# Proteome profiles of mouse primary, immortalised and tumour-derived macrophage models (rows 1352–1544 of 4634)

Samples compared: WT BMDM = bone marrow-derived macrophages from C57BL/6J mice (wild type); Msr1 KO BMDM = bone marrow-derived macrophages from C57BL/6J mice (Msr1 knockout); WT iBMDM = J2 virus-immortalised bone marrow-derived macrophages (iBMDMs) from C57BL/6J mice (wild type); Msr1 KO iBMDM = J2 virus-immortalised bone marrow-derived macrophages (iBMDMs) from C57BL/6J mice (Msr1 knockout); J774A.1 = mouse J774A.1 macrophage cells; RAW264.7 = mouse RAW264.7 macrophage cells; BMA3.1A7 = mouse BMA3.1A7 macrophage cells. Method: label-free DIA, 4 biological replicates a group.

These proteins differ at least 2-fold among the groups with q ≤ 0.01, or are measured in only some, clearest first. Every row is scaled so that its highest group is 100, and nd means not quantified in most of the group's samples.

| gene name | accession | protein name | WT BMDM | Msr1 KO BMDM | WT iBMDM | Msr1 KO iBMDM | J774A.1 | RAW264.7 | BMA3.1A7 |
| --- | --- | --- | --- | --- | --- | --- | --- | --- | --- |
| Glb1 | P23780 | Beta-galactosidase | 99 | 100 | 22 | 28 | 59 | 22 | 21 |
| Yars1 | Q91WQ3 | Tyrosine--tRNA ligase, cytoplasmic | 33 | 37 | 82 | 70 | 39 | 91 | 100 |
| Irgm1 | Q60766 | Immunity-related GTPase family M protein 1 | 72 | 59 | 70 | 37 | 100 | 82 | 12 |
| Snrpa1 | P57784 | U2 small nuclear ribonucleoprotein A' | 33 | 33 | 59 | 66 | 100 | 58 | 83 |
| Pdp1 | Q3UV70 | [Pyruvate dehydrogenase [acetyl-transferring]]-phosphatase 1, mitochondrial | 100 | 97 | 27 | 11 | nd | 25 | nd |
| Ntan1 | Q64311 | Protein N-terminal asparagine amidohydrolase | 40 | 39 | 39 | 36 | 19 | 100 | 29 |
| Eif5 | P59325 | Eukaryotic translation initiation factor 5 | 31 | 32 | 62 | 49 | 40 | 50 | 100 |
| Sfxn1 | Q99JR1 | Sideroflexin-1 | 42 | 44 | 85 | 100 | 41 | 33 | 61 |
| Fundc2 | Q9D6K8 | FUN14 domain-containing protein 2 | 86 | 100 | 30 | 18 | 23 | 12 | nd |
| Pycard | Q9EPB4 | Apoptosis-associated speck-like protein containing a CARD | 100 | 75 | 35 | 23 | 14 | nd | nd |
| Mettl13 | Q91YR5 | eEF1A lysine and N-terminal methyltransferase | 17 | nd | 98 | 94 | 64 | 76 | 100 |
| Dhx8 | A2A4P0 | ATP-dependent RNA helicase DHX8 | 14 | nd | 52 | 53 | 100 | 47 | 48 |
| Mthfd1 | Q922D8 | C-1-tetrahydrofolate synthase, cytoplasmic | 37 | 41 | 85 | 100 | 54 | 93 | 94 |
| Uba1 | Q02053 | Ubiquitin-like modifier-activating enzyme 1 | 80 | 84 | 65 | 61 | 29 | 100 | 79 |
| Atf7 | Q8R0S1 | Cyclic AMP-dependent transcription factor ATF-7 | 10 | 32 | 31 | 31 | 27 | 26 | 100 |
| Selenof | Q9ERR7 | Selenoprotein F | 69 | 67 | 19 | 21 | 100 | 50 | 16 |
| Luc7l | Q9CYI4 | Putative RNA-binding protein Luc7-like 1 | 27 | 29 | 85 | 100 | 82 | 83 | 68 |
| Plxnb2 | B2RXS4 | Plexin-B2 | 57 | 56 | 27 | 39 | 100 | 62 | 40 |
| Fads1 | Q920L1 | Acyl-CoA (8-3)-desaturase | 27 | 26 | 35 | 20 | 65 | 100 | 48 |
| Exoc8 | Q6PGF7 | Exocyst complex component 8 | 94 | 100 | 27 | 36 | 36 | 30 | 32 |
| Cnpy3 | Q9DAU1 | Protein canopy homolog 3 | 100 | 91 | 28 | 30 | 56 | 42 | 59 |
| Oxsm | Q9D404 | 3-oxoacyl-[acyl-carrier-protein] synthase, mitochondrial | 100 | nd | 51 | 62 | nd | 20 | 11 |
| Pmm2 | Q9Z2M7 | Phosphomannomutase 2 | 80 | 90 | 90 | 71 | 29 | 59 | 100 |
| Dtymk | P97930 | Thymidylate kinase | 25 | 28 | 70 | 73 | 92 | 63 | 100 |
| Eri1 | Q7TMF2 | 3'-5' exoribonuclease 1 | 17 | 44 | 75 | 85 | 80 | 84 | 100 |
| Ntmt1 | Q8R2U4 | N-terminal Xaa-Pro-Lys N-methyltransferase 1 | 29 | 25 | 93 | 80 | 69 | 56 | 100 |
| Pxk | Q8BX57 | PX domain-containing protein kinase-like protein | 72 | 100 | 26 | 20 | 25 | 40 | 50 |
| Ptk2 | P34152 | Focal adhesion kinase 1 | nd | nd | 32 | 12 | 42 | 100 | 30 |
| Hmgb3 | O54879 | High mobility group protein B3 | 44 | 45 | 26 | 23 | 35 | 41 | 100 |
| Lemd2 | Q6DVA0 | LEM domain-containing protein 2 | 73 | 87 | 31 | 25 | 100 | 55 | 26 |
| Napsa | O09043 | Napsin-A | 100 | 76 | 20 | nd | 46 | 44 | 19 |
| Ppp1r9b | Q6R891 | Neurabin-2 | 100 | 93 | 30 | 41 | 38 | 57 | 27 |
| Ubfd1 | Q78JW9 | Ubiquitin domain-containing protein UBFD1 | 29 | 33 | 100 | 94 | 34 | 59 | 91 |
| Ndufa8 | Q9DCJ5 | NADH dehydrogenase [ubiquinone] 1 alpha subcomplex subunit 8 | 29 | 30 | 100 | 82 | 88 | 79 | 24 |
| Nek7 | Q9ES74 | Serine/threonine-protein kinase Nek7 | 86 | 100 | 31 | 62 | 39 | 37 | 23 |
| Ccdc167 | Q9D162 | Coiled-coil domain-containing protein 167 | 46 | 56 | 29 | 59 | 100 | 28 | 17 |
| Lnpk | Q7TQ95 | Endoplasmic reticulum junction formation protein lunapark | 85 | 100 | 53 | 40 | 71 | 25 | 67 |
| Chordc1 | Q9D1P4 | Cysteine and histidine-rich domain-containing protein 1 | 25 | 22 | 84 | 100 | 88 | 71 | 61 |
| Exoc1 | Q8R3S6 | Exocyst complex component 1 | 95 | 100 | 29 | 36 | 35 | 35 | 50 |
| Nmral1 | Q8K2T1 | NmrA-like family domain-containing protein 1 | 35 | 38 | 61 | 47 | 38 | 100 | 28 |
| Lrrc58 | Q3UGP9 | Leucine-rich repeat-containing protein 58 | 10 | 29 | 42 | 100 | 41 | nd | 23 |
| D8Ertd738e | Q8R1F0 | Leydig cell tumor 10 kDa protein homolog | 98 | 100 | 30 | 24 | 56 | 24 | 78 |
| Nagpa | Q8BJ48 | N-acetylglucosamine-1-phosphodiester alpha-N-acetylglucosaminidase | 40 | 50 | 81 | 91 | 83 | 100 | 23 |
| Rras2 | P62071 | Ras-related protein R-Ras2 | nd | nd | 29 | nd | 12 | 100 | nd |
| Icam1 | P13597 | Intercellular adhesion molecule 1 | 100 | 78 | 61 | 19 | 46 | 88 | 46 |
| Man2c1 | Q91W89 | Alpha-mannosidase 2C1 | 97 | 100 | 47 | 53 | 21 | 78 | 66 |
| Lars1 | Q8BMJ2 | Leucine--tRNA ligase, cytoplasmic | 28 | 30 | 85 | 83 | 53 | 100 | 78 |
| Atxn1 | P54254 | Ataxin-1 | 90 | 100 | 16 | 13 | 31 | 30 | nd |
| Kcnab2 | P62482 | Voltage-gated potassium channel subunit beta-2 | 87 | 100 | 24 | 32 | 20 | 32 | 41 |
| Phf6 | Q9D4J7 | PHD finger protein 6 | 25 | 19 | 71 | 69 | 70 | 100 | 70 |
| Ezh2 | Q61188 | Histone-lysine N-methyltransferase EZH2 | nd | nd | 22 | 37 | 100 | 36 | 51 |
| Heatr3 | Q8BQM4 | HEAT repeat-containing protein 3 | 18 | 29 | 81 | 92 | 36 | 53 | 100 |
| Mcmbp | Q8R3C0 | Mini-chromosome maintenance complex-binding protein | 18 | 19 | 29 | 54 | 100 | 46 | 46 |
| Abcc1 | O35379 | Multidrug resistance-associated protein 1 | 100 | 95 | 25 | 44 | 58 | 41 | 40 |
| Idh3a | Q9D6R2 | Isocitrate dehydrogenase [NAD] subunit alpha, mitochondrial | 29 | 30 | 80 | 100 | 95 | 64 | 51 |
| Flot2 | Q60634 | Flotillin-2 | 100 | 99 | nd | nd | 41 | 17 | nd |
| Eno1 | P17182 | Alpha-enolase | 40 | 45 | 58 | 55 | 28 | 100 | 67 |
| Psmb10 | O35955 | Proteasome subunit beta type-10 | 100 | 80 | 55 | 44 | 86 | 66 | 26 |
| Rb1 | P13405 | Retinoblastoma-associated protein | 100 | 49 | 9 | 10 | 20 | 19 | 36 |
| Tapbp | Q9R233 | Tapasin | 100 | 90 | 43 | 22 | 90 | 66 | 22 |
| Tsg101 | Q61187 | Tumor susceptibility gene 101 protein | 100 | 100 | 44 | 27 | 43 | 39 | 41 |
| Snapin | Q9Z266 | SNARE-associated protein Snapin | 82 | 100 | 23 | 12 | 30 | 26 | 31 |
| Rnmt | Q9D0L8 | mRNA cap guanine-N(7) methyltransferase | 31 | 33 | 100 | 82 | 41 | 72 | 82 |
| Eif1ad | Q3THJ3 | Probable RNA-binding protein EIF1AD | 12 | 20 | 83 | 100 | 35 | 60 | 61 |
| Scly | Q9JLI6 | Selenocysteine lyase | 50 | 48 | 100 | 71 | 22 | 45 | 26 |
| Hmga1 | P17095 | High mobility group protein HMG-I/HMG-Y | 77 | 66 | 18 | 12 | 50 | 25 | 100 |
| Rpusd2 | Q149F1 | Pseudouridylate synthase RPUSD2 | 14 | nd | 100 | 70 | 38 | 68 | 66 |
| Grk2 | Q99MK8 | Beta-adrenergic receptor kinase 1 | 90 | 100 | 29 | 37 | 88 | 68 | 49 |
| Mrps5 | Q99N87 | Small ribosomal subunit protein uS5m | 30 | 35 | 96 | 100 | 86 | 80 | 67 |
| Eogt | Q8BYW9 | EGF domain-specific O-linked N-acetylglucosamine transferase | 43 | 45 | 18 | 13 | 100 | 19 | nd |
| Ilk | O55222 | Scaffold protein ILK | 93 | 100 | 50 | 48 | 31 | 77 | 37 |
| Nck2 | O55033 | Cytoplasmic protein NCK2 | 94 | 100 | 18 | 27 | 16 | nd | 20 |
| Acap2 | Q6ZQK5 | Arf-GAP with coiled-coil, ANK repeat and PH domain-containing protein 2 | 69 | 83 | 52 | 46 | 24 | 100 | 30 |
| Eif2s3y | Q9Z0N2 | Eukaryotic translation initiation factor 2 subunit 3, Y-linked | nd | 100 | 21 | 41 | nd | 11 | nd |
| Washc2 | Q6PGL7 | WASH complex subunit 2 | 100 | 94 | 53 | 39 | 29 | 39 | 48 |
| Custos | Q3UY34 | Protein CUSTOS | 18 | 23 | 100 | 69 | 49 | 77 | 86 |
| Aldh4a1 | Q8CHT0 | Delta-1-pyrroline-5-carboxylate dehydrogenase, mitochondrial | 93 | 100 | 54 | 67 | 73 | 83 | 18 |
| Trim33 | Q99PP7 | E3 ubiquitin-protein ligase TRIM33 | 16 | 20 | 99 | 48 | 51 | 94 | 100 |
| Abhd16a | Q9Z1Q2 | Phosphatidylserine lipase ABHD16A | 73 | 83 | 26 | 36 | 100 | 51 | 23 |
| Cebpb | P28033 | CCAAT/enhancer-binding protein beta | 19 | 15 | 41 | 18 | 43 | 30 | 100 |
| Mrpl9 | Q99N94 | Large ribosomal subunit protein bL9m | 32 | 28 | 88 | 100 | 74 | 62 | 34 |
| Eif4g3 | Q80XI3 | Eukaryotic translation initiation factor 4 gamma 3 | 84 | 92 | 44 | 49 | 91 | 100 | 26 |
| Arhgap45 | Q3TBD2 | Rho GTPase-activating protein 45 | 100 | 96 | 38 | 29 | 40 | 70 | 55 |
| Eif3j1/Eif3j2 | Q3UGC7 | Eukaryotic translation initiation factor 3 subunit J-A | 47 | 49 | 100 | 55 | 32 | 34 | 90 |
| Sumo2/Sumo3 | P61957 | Small ubiquitin-related modifier 2 | 78 | 81 | 57 | 31 | 33 | 37 | 100 |
| Trip10 | Q8CJ53 | Cdc42-interacting protein 4 | 52 | 44 | 28 | 14 | 45 | 16 | 100 |
| Srsf6 | Q3TWW8 | Serine/arginine-rich splicing factor 6 | 34 | 37 | 83 | 85 | 100 | 75 | 84 |
| Pip5k1c | O70161 | Phosphatidylinositol 4-phosphate 5-kinase type-1 gamma | 92 | 100 | 24 | 19 | 24 | 65 | 21 |
| Isg15 | Q64339 | Ubiquitin-like protein ISG15 | 100 | 40 | 18 | nd | 15 | 72 | 2 |
| Lig1 | P37913 | DNA ligase 1 | 16 | 24 | 58 | 48 | 100 | 63 | 77 |
| Atp6v1b2 | P62814 | V-type proton ATPase subunit B, brain isoform | 100 | 97 | 79 | 61 | 38 | 51 | 32 |
| Prpf4 | Q9DAW6 | U4/U6 small nuclear ribonucleoprotein Prp4 | 33 | 39 | 92 | 100 | 85 | 72 | 78 |
| Tor3a | Q9ER38 | Torsin-3A | 50 | 48 | 21 | 21 | 100 | 98 | 22 |
| Trappc9 | Q3U0M1 | Trafficking protein particle complex subunit 9 | 80 | 100 | 24 | 15 | 18 | 21 | nd |
| Lrrc8c | Q8R502 | Volume-regulated anion channel subunit LRRC8C | 100 | 61 | 12 | 16 | 78 | 73 | 88 |
| Lilrb4a | Q64281 | Leukocyte immunoglobulin-like receptor subfamily B member 4A | 100 | 100 | 14 | 36 | 38 | 16 | nd |
| Necap2 | Q9D1J1 | Adaptin ear-binding coat-associated protein 2 | 100 | 95 | 26 | 25 | 47 | 39 | 31 |
| Hira | Q61666 | Protein HIRA | 23 | 17 | 100 | 93 | 81 | 77 | 61 |
| Gmps | Q3THK7 | GMP synthase [glutamine-hydrolyzing] | 32 | 35 | 85 | 100 | 96 | 77 | 66 |
| Nucks1 | Q80XU3 | Nuclear ubiquitous casein and cyclin-dependent kinase substrate 1 | 71 | 68 | 46 | 34 | 22 | 47 | 100 |
| Gba1 | P17439 | Lysosomal acid glucosylceramidase | 100 | 98 | 91 | 66 | 44 | 32 | 26 |
| Sacm1l | Q9EP69 | Phosphatidylinositol-3-phosphatase SAC1 | 93 | 100 | 30 | 42 | 54 | 54 | 28 |
| Dazap1 | Q9JII5 | DAZ-associated protein 1 | 32 | 34 | 75 | 68 | 65 | 100 | 30 |
| Pcmt1 | P23506 | Protein-L-isoaspartate(D-aspartate) O-methyltransferase | 100 | 95 | 49 | 49 | 29 | 72 | 55 |
| Sec62 | Q8BU14 | Translocation protein SEC62 | 73 | 80 | 59 | 33 | 100 | 62 | 32 |
| Coa3 | Q9D2R6 | Cytochrome c oxidase assembly factor 3 homolog, mitochondrial | 6 | 21 | 43 | 42 | 100 | 31 | 31 |
| Eif2d | Q61211 | Eukaryotic translation initiation factor 2D | nd | nd | 10 | 72 | nd | 100 | 38 |
| Gpn3 | Q9D3W4 | GPN-loop GTPase 3 | nd | nd | 87 | 100 | 15 | 51 | 42 |
| Nmd3 | Q99L48 | 60S ribosomal export protein NMD3 | nd | 18 | 90 | 100 | 88 | 56 | 93 |
| Oas3 | Q8VI93 | 2'-5'-oligoadenylate synthase 3 | 24 | 17 | 31 | nd | 18 | 100 | nd |
| Hdac2 | P70288 | Histone deacetylase 2 | 21 | 23 | 81 | 100 | 81 | 55 | 58 |
| Suclg2 | Q9Z2I8 | Succinate--CoA ligase [GDP-forming] subunit beta, mitochondrial | 31 | 30 | 99 | 90 | 100 | 79 | 75 |
| Fem1b | Q9Z2G0 | Protein fem-1 homolog B | 17 | 34 | 37 | 67 | 100 | 17 | 56 |
| Stat1 | P42225 | Signal transducer and activator of transcription 1 | 100 | 81 | 41 | 19 | 42 | 80 | 23 |
| Mgat5 | Q8R4G6 | Alpha-1,6-mannosylglycoprotein 6-beta-N-acetylglucosaminyltransferase A | 47 | 55 | 34 | 100 | 38 | nd | 14 |
| Dhx30 | Q99PU8 | ATP-dependent RNA helicase DHX30 | 30 | 38 | 78 | 100 | 80 | 67 | 72 |
| Uaca | Q8CGB3 | Uveal autoantigen with coiled-coil domains and ankyrin repeats | nd | nd | 13 | 25 | 53 | 30 | 100 |
| Nfkb1 | P25799 | Nuclear factor NF-kappa-B p105 subunit | 67 | 60 | 28 | 33 | 100 | 89 | 52 |
| Ndufa10 | Q99LC3 | NADH dehydrogenase [ubiquinone] 1 alpha subcomplex subunit 10, mitochondrial | 33 | 24 | 100 | 66 | 78 | 81 | 29 |
| Supt16h | Q920B9 | FACT complex subunit SPT16 | 33 | 39 | 72 | 80 | 52 | 65 | 100 |
| Pagr1a | Q99L02 | PAXIP1-associated glutamate-rich protein 1A | 42 | 32 | 13 | 13 | 10 | 9 | 100 |
| H2ac21 | Q64522 | Histone H2A type 2-B | 49 | 43 | 28 | 27 | 100 | 58 | 71 |
| Ncoa5 | Q91W39 | Nuclear receptor coactivator 5 | 29 | 29 | 62 | 60 | 97 | 44 | 100 |
| Hnrnpu | Q8VEK3 | Heterogeneous nuclear ribonucleoprotein U | 35 | 39 | 75 | 81 | 100 | 74 | 64 |
| Acadvl | P50544 | Very long-chain specific acyl-CoA dehydrogenase, mitochondrial | 47 | 42 | 68 | 100 | 68 | 64 | 25 |
| Slc35f6 | Q8VE96 | Solute carrier family 35 member F6 | 94 | 100 | 15 | 23 | 27 | 19 | nd |
| Eci2 | Q9WUR2 | Enoyl-CoA delta isomerase 2 | 100 | 79 | 62 | 58 | 69 | 82 | 23 |
| Ctu2 | Q3U308 | Cytoplasmic tRNA 2-thiolation protein 2 | 37 | 20 | 86 | 80 | 61 | 74 | 100 |
| Washc3 | Q9CR27 | WASH complex subunit 3 | 91 | 100 | 34 | 27 | 19 | 31 | 46 |
| Eml4 | Q3UMY5 | Echinoderm microtubule-associated protein-like 4 | 26 | 31 | 72 | 71 | 31 | 54 | 100 |
| Luzp1 | Q8R4U7 | Leucine zipper protein 1 | 52 | 81 | 12 | 34 | 46 | 100 | 40 |
| Dnaaf5 | B9EJR8 | Dynein axonemal assembly factor 5 | 23 | nd | 83 | 100 | 28 | 87 | 91 |
| Clip1 | Q922J3 | CAP-Gly domain-containing linker protein 1 | 100 | 100 | 38 | 72 | 30 | 85 | 65 |
| Cars2 | Q8BYM8 | Probable cysteine--tRNA ligase, mitochondrial | 35 | 15 | 82 | 100 | 47 | 51 | 23 |
| Uqcrc1 | Q9CZ13 | Cytochrome b-c1 complex subunit 1, mitochondrial | 47 | 48 | 79 | 79 | 100 | 83 | 31 |
| Exosc4 | Q921I9 | Exosome complex component RRP41 | 25 | 24 | 92 | 68 | 100 | 66 | 68 |
| Itgb1 | P09055 | Integrin beta-1 | 70 | 78 | 51 | 69 | 100 | 35 | 27 |
| Mprip | P97434 | Myosin phosphatase Rho-interacting protein | 100 | 100 | 16 | 59 | 79 | 68 | 30 |
| Arhgef2 | Q60875 | Rho guanine nucleotide exchange factor 2 | 77 | 81 | 63 | 34 | 99 | 100 | 85 |
| Trmt10a | Q8C1Z8 | tRNA methyltransferase 10 homolog A | 10 | 15 | 17 | 22 | 17 | 41 | 100 |
| Prrc1 | Q3UPH1 | Protein PRRC1 | 100 | 96 | 43 | 29 | 25 | 94 | 76 |
| Galk1 | Q9R0N0 | Galactokinase | 33 | 30 | 81 | 69 | 33 | 100 | 68 |
| Rexo4 | Q6PAQ4 | RNA exonuclease 4 | 20 | 21 | 74 | 81 | 100 | 75 | 87 |
| Q3UE31 | Q3UE31 | Uncharacterized protein KIAA0930 homolog | 100 | 96 | 35 | 24 | 67 | 41 | 55 |
| Lrpprc | Q6PB66 | Leucine-rich PPR motif-containing protein, mitochondrial | 33 | 34 | 73 | 100 | 60 | 62 | 75 |
| Arhgef7 | Q9ES28 | Rho guanine nucleotide exchange factor 7 | 100 | 95 | 24 | 44 | 45 | 47 | 51 |
| H1-3 | P43277 | Histone H1.3 | 41 | 42 | 26 | 100 | 23 | 24 | nd |
| Acad9 | Q8JZN5 | Complex I assembly factor ACAD9, mitochondrial | 27 | 31 | 58 | 39 | 100 | 40 | 27 |
| Tut7 | Q5BLK4 | Terminal uridylyltransferase 7 | 75 | 100 | 24 | 19 | 18 | 66 | 24 |
| Ktn1 | Q61595 | Kinectin | 15 | 22 | 57 | 100 | 36 | 60 | 47 |
| Phb2 | O35129 | Prohibitin-2 | 36 | 35 | 69 | 92 | 100 | 61 | 68 |
| Hsdl2 | Q2TPA8 | Hydroxysteroid dehydrogenase-like protein 2 | 100 | 94 | 96 | 58 | 26 | 26 | 51 |
| Pfkp | Q9WUA3 | ATP-dependent 6-phosphofructokinase, platelet type | 53 | 56 | 40 | 32 | 28 | 100 | 69 |
| Mtr | A6H5Y3 | Methionine synthase | 90 | 100 | 31 | 49 | 30 | 22 | 35 |
| Stx8 | O88983 | Syntaxin-8 | 98 | 100 | 31 | 35 | 41 | 34 | 22 |
| Smchd1 | Q6P5D8 | Structural maintenance of chromosomes flexible hinge domain-containing protein 1 | 34 | 37 | 65 | 61 | 79 | 51 | 100 |
| Stard5 | Q9EPQ7 | StAR-related lipid transfer protein 5 | 96 | 100 | 57 | 31 | nd | 24 | 15 |
| Aldh1b1 | Q9CZS1 | Aldehyde dehydrogenase X, mitochondrial | 62 | 50 | 84 | 100 | nd | 10 | nd |
| Pld4 | Q8BG07 | 5'-3' exonuclease PLD4 | 98 | 100 | 27 | 25 | 67 | 51 | 30 |
| Rnh1 | Q91VI7 | Ribonuclease inhibitor | 84 | 77 | 99 | 61 | 46 | 100 | 27 |
| Nme2 | Q01768 | Nucleoside diphosphate kinase B | 81 | 84 | 55 | 61 | 35 | 54 | 100 |
| Slc15a4 | Q91W98 | Solute carrier family 15 member 4 | 100 | 88 | 30 | 40 | 37 | 56 | 19 |
| Trpv2 | Q9WTR1 | Transient receptor potential cation channel subfamily V member 2 | 100 | 100 | 24 | 33 | 33 | 36 | 23 |
| Myadm | O35682 | Myeloid-associated differentiation marker | 53 | 42 | 26 | 21 | 100 | 49 | 23 |
| Pcyox1 | Q9CQF9 | Prenylcysteine oxidase 1 | 70 | 66 | 47 | 41 | 100 | 44 | 16 |
| Spred1 | Q924S8 | Sprouty-related, EVH1 domain-containing protein 1 | nd | nd | 8 | 16 | 35 | 100 | 35 |
| Arfgap3 | Q9D8S3 | ADP-ribosylation factor GTPase-activating protein 3 | 100 | 92 | 33 | 19 | 29 | 60 | 31 |
| Ebp | P70245 | 3-beta-hydroxysteroid-Delta(8),Delta(7)-isomerase | 62 | 74 | 58 | 100 | 76 | 36 | 15 |
| Adcy7 | P51829 | Adenylate cyclase type 7 | 100 | 77 | 14 | 23 | 59 | 64 | 11 |
| Snx5 | Q9D8U8 | Sorting nexin-5 | 100 | 100 | 41 | 38 | 58 | 35 | 40 |
| Rprd1b | Q9CSU0 | Regulation of nuclear pre-mRNA domain-containing protein 1B | 38 | 35 | 60 | 35 | 63 | 48 | 100 |
| Ccdc6 | D3YZP9 | Coiled-coil domain-containing protein 6 | 89 | 98 | 61 | 73 | 28 | 100 | 35 |
| Ptbp3 | Q8BHD7 | Polypyrimidine tract-binding protein 3 | 91 | 100 | 40 | 46 | 52 | 39 | 53 |
| Pgam2/Pgam1 | O70250 | Phosphoglycerate mutase 2 | 95 | 100 | 69 | 52 | 32 | 99 | 61 |
| Slc25a20 | Q9Z2Z6 | Mitochondrial carnitine/acylcarnitine carrier protein | 97 | 100 | 62 | 55 | 33 | 35 | 25 |
| Nrm | Q8VC65 | Nurim | 32 | 18 | 23 | 26 | 100 | 49 | 15 |
| Csf2ra | Q00941 | Granulocyte-macrophage colony-stimulating factor receptor subunit alpha | 98 | 100 | 20 | 41 | 61 | 56 | nd |
| Tpx2 | A2APB8 | Targeting protein for Xklp2 | 20 | 14 | 29 | 39 | 100 | 12 | 60 |
| Riok3 | Q9DBU3 | Serine/threonine-protein kinase RIO3 | 100 | 94 | 21 | 28 | 32 | 80 | 58 |
| Ndufs1 | Q91VD9 | NADH-ubiquinone oxidoreductase 75 kDa subunit, mitochondrial | 27 | 24 | 91 | 68 | 78 | 100 | 36 |
| Oxnad1 | Q8VE38 | Oxidoreductase NAD-binding domain-containing protein 1 | nd | nd | 100 | 87 | 17 | 49 | 41 |
| P2rx7 | Q9Z1M0 | P2X purinoceptor 7 | 35 | 40 | 21 | 19 | 20 | 15 | 100 |
| Fchsd2 | Q3USJ8 | F-BAR and double SH3 domains protein 2 | 100 | 96 | 12 | nd | nd | 13 | 22 |
| Emilin2 | Q8K482 | EMILIN-2 | nd | nd | nd | 14 | 80 | 28 | 100 |
| Utp14b | Q6EJB6 | U3 small nucleolar RNA-associated protein 14 homolog B | nd | nd | nd | 16 | 25 | nd | 100 |
| Gusb | P12265 | Beta-glucuronidase | 100 | 98 | 41 | 40 | 64 | 81 | 22 |
| Hsp90aa1 | P07901 | Heat shock protein HSP 90-alpha | 36 | 37 | 84 | 94 | 48 | 50 | 100 |
| Scd2/Scd1 | P13011 | Stearoyl-CoA desaturase 2 | nd | nd | 26 | 67 | 86 | 16 | 100 |
| Ranbp2 | Q9ERU9 | E3 SUMO-protein ligase RanBP2 | 34 | 34 | 82 | 100 | 79 | 68 | 47 |
| Pdlim2 | Q8R1G6 | PDZ and LIM domain protein 2 | 100 | 99 | 22 | 19 | 28 | 57 | 57 |
| Lsm8 | Q6ZWM4 | U6 snRNA-associated Sm-like protein LSm8 | 22 | 30 | 93 | 54 | 72 | 64 | 100 |
| Aldoc | P05063 | Fructose-bisphosphate aldolase C | 37 | 28 | 81 | 26 | 37 | 100 | 65 |
| Ttyh2 | Q3TH73 | Protein tweety homolog 2 | 79 | 100 | 65 | 68 | nd | nd | 15 |